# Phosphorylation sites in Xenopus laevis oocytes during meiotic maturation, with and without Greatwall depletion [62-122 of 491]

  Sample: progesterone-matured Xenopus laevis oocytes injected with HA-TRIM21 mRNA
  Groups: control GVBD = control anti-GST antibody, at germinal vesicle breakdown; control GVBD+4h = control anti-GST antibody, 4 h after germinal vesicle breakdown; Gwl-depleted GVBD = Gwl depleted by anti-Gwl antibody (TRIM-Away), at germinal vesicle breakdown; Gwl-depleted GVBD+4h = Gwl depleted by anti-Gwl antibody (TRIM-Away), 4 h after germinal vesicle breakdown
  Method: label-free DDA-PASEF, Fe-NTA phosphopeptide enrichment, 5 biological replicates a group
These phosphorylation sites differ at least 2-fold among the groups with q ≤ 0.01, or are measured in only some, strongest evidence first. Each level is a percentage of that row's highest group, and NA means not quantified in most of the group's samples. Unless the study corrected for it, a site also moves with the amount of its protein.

| gene | residue | accession | protein name | control GVBD | control GVBD+4h | Gwl-depleted GVBD | Gwl-depleted GVBD+4h |
| --- | --- | --- | --- | --- | --- | --- | --- |
| XELAEV_18046393mg | S27 | A0A974BTP6 | mitogen-activated protein kinase kinase | 100 | 15 | 3 | 2 |
| stk31.S | S245 | A0A974HDL3 | Protein kinase domain-containing protein | 100 | 32 | 3 | 4 |
| ahctf1.L | S1219 | A0A8J1KP67 | Protein ELYS isoform X2 | 68 | 100 | 2 | 2 |
| gigyf2.L | S30 | A0A8J1KRJ7 | GRB10-interacting GYF protein 2-like isoform X6 | 49 | 100 | 2 | 2 |
| nup35.L | T271 | Q90XA9 | Nucleoporin NUP53 | 43 | 100 | 3 | 3 |
| mylk.L | S1222 | A0A8J0TX21 | Myosin light chain kinase, smooth muscle isoform X2 | 100 | 78 | 6 | 8 |
| LOC108700560 | S228 | A0A8J1LNH7 | Vasodilator-stimulated phosphoprotein isoform X1 | 100 | 83 | NA | 2 |
| tbc1d4.L | S648 | Q6GN12 | MGC83651 protein | 80 | 2 | 100 | 60 |
| slain2l.L | S355 | A0A1L8F7T0 | SLAIN motif-containing protein-like isoform X2 | 22 | 3 | 100 | 53 |
| XB5733004.L | S48 | Q0IH65 | LOC733268 protein | 100 | 62 | 3 | 5 |
| XELAEV_18008445mg | S107 | A0A974I631 | Spindle and kinetochore-associated protein 1 | 63 | 100 | 5 | 8 |
| mapk1.L | S8 | Q6DFK6 | Mitogen-activated protein kinase | 100 | 67 | 4 | 4 |
| XELAEV_18031091mg | S467 | A0A974CNJ0 | Dynein light intermediate chain | 98 | 100 | 7 | 8 |
| slc4a1ap.L | S179 | A0A8J1KQL7 | Kanadaptin isoform X2 | 100 | 64 | 18 | 4 |
| XELAEV_18039705mg | T370 | A0A974C965 | Tectonin beta-propeller repeat-containing protein 2 | 100 | 90 | 4 | 5 |
| LOC108710817 | S886 | A0A8J1MKI2 | Gem-associated protein 5-like isoform X2 | 100 | 83 | 5 | 4 |
| ddi2.L | S188 | A0A1L8FP79 | Protein DDI1 homolog 2 isoform X3 | 97 | 100 | 6 | 3 |
| dync1li1.S | T403 | Q9DDL0 | Dynein light intermediate chain | 80 | 100 | 4 | 2 |
| XELAEV_18013399mg | S1144 | A0A974DR92 | Bromodomain adjacent to zinc finger domain protein 2A | 90 | 12 | 100 | 5 |
| ncbp1-a | T21 | Q6GQ80 | Nuclear cap-binding protein subunit 1-A | 100 | 96 | 23 | 6 |
| POLD3 | S396 | Q52KS2 | DNA polymerase delta subunit 3 | 84 | 100 | 10 | 3 |
| XELAEV_18038773mg | S356 | A0A974H7L7 | RING-type domain-containing protein | 100 | 76 | 4 | 3 |
| maf1.L | S74 | A0A8J1KV88 | Repressor of RNA polymerase III transcription MAF1 | 3 | NA | 99 | 100 |
| zfr.L | S584 | A0A8J0VIS0 | Zinc finger RNA-binding protein | 24 | 100 | 6 | 5 |
| tsc22d1.L | S378 | A0A1L8HHL1 | TSC22 domain family protein 1 | 64 | 100 | 5 | 4 |
| siva1.S | Y6 | A0A8J1LKB6 | Uncharacterized protein LOC100049128 isoform X3 | 40 | 100 | 3 | 12 |
| anapc1.S | S246 | A0A8J0VEN0 | Anaphase-promoting complex subunit 1 isoform X2 | 87 | 100 | 5 | 10 |
| XELAEV_18008445mg | T103 | A0A974I631 | Spindle and kinetochore-associated protein 1 | 100 | 55 | 3 | 3 |
| XELAEV_18042330mg | S275 | A0A974C3Y0 | MAP7 domain-containing protein 3 | 64 | 100 | 5 | 6 |
| LOC108699999 | S1532 | A0A8J1LP05 | Filamin-A isoform X1 | 16 | 100 | 3 | 2 |
| lmo7.S | S221 | A0A8J1MB80 | Uncharacterized protein LOC100037140 isoform X3 | 73 | 2 | 100 | 10 |
| ranbp2.S | T1134 | A0A8J0UNV9 | E3 SUMO-protein ligase RanBP2 | 80 | 100 | 13 | 3 |
| enah.S | S407 | A0A8J0VEJ7 | ENAH, actin regulator S homeolog isoform X2 | 77 | 100 | 8 | 5 |
| nup35.L | T248 | Q90XA9 | Nucleoporin NUP53 | 98 | 100 | 8 | 5 |
| sycp2l.S | S616 | A0A8J0U4M5 | Synaptonemal complex protein 2-like isoform X4 | 75 | 3 | 100 | 16 |
| prrc2c.L | T2547 | A0A8J0UXG1 | protein PRRC2C isoform X1 | 100 | 85 | 7 | 4 |
| nup107.S | S5 | A2RV69 | Nuclear pore complex protein | 100 | 56 | 4 | 5 |
| XELAEV_18017717mg | S719 | A0A974DBX0 | G2 and S phase-expressed protein 1 N-terminal domain-containing protein | 35 | 100 | 4 | 6 |
| dync1li1.S | S402 | Q9DDL0 | Dynein light intermediate chain | 76 | 100 | 6 | 6 |
| XELAEV_18021376mg | S306 | A0A974HRL8 | ADF-H domain-containing protein | 100 | 52 | 4 | 11 |
| LOC108702031 | S273 | A0A1L8ET41 | Opioid growth factor receptor-like protein 1 | 12 | 100 | 3 | 2 |
| afdn.S | S1148 | A0A8J1KUH2 | Afadin isoform X4 | 71 | 100 | 6 | 7 |
| enah.L | S401 | Q6GPL0 | ENAH, actin regulator L homeolog | 87 | 100 | 5 | 6 |
| enah.L | S396 | Q6GPL0 | ENAH, actin regulator L homeolog | 87 | 100 | 6 | 6 |
| eif3h.L | T7 | A0A1L8FZW4 | Eukaryotic translation initiation factor 3 subunit H | 100 | 55 | 3 | 3 |
| XELAEV_18025032mg | S17 | A0A974D1K4 | Borealin-2 | 2 | 12 | 7 | 100 |
| rif1.S | S1449 | A0A1L8EP28 | replication Timing regulatory factor 1 S homeolog isoform X1 | 3 | 14 | 100 | 53 |
| LOC108695735 | S1327 | A0A8J1L7T9 | non-specific serine/threonine protein kinase | 31 | 5 | 100 | 60 |
| afdn.L | S1152 | A0A8J1KLN2 | Afadin isoform X5 | 71 | 100 | 6 | 7 |
| slain2l.L | S356 | A0A1L8F7T0 | SLAIN motif-containing protein-like isoform X2 | 21 | 5 | 100 | 57 |
| ddx19b.S | S95 | Q7ZWV1 | RNA helicase | 30 | 100 | 4 | 5 |
| xrcc1.S | T230 | A0A8J1LDT3 | DNA repair protein XRCC1 | 71 | 100 | 7 | 4 |
| rif1.S | S1448 | A0A1L8EP28 | replication Timing regulatory factor 1 S homeolog isoform X1 | 4 | 9 | 100 | 61 |
| ckap5.S | S1140 | A0A1L8GDM4 | Cytoskeleton-associated protein 5-A-like isoform X2 | 100 | 96 | 16 | 6 |
| siva1.S | S109 | A0A8J1LKB6 | Uncharacterized protein LOC100049128 isoform X3 | 100 | 57 | 5 | 6 |
| snap91.S | S323 | A0A8J1KRC1 | Synaptosome associated protein 91kDa S homeolog isoform X10 | 100 | 3 | 23 | NA |
| XELAEV_18005325mg | S14 | A0A974I347 | Microtubule-associated tumor suppressor 1 | 100 | 84 | 13 | 7 |
| LOC108702031 | S276 | A0A1L8ET41 | Opioid growth factor receptor-like protein 1 | 50 | 100 | 6 | 3 |
| Tpr | T2104 | A0A345D1N6 | Nucleoprotein TPR | 100 | 89 | 3 | 7 |
| LOC108713024 | T182 and/or T187 | A0A1L8GTL0 | Proline-rich Transmembrane protein 4 | 7 | 6 | 48 | 100 |
| sytl2.S | T2612 | A0A8J0UL96 | Synaptotagmin like 2 S homeolog isoform X1 | 100 | 80 | 4 | 3 |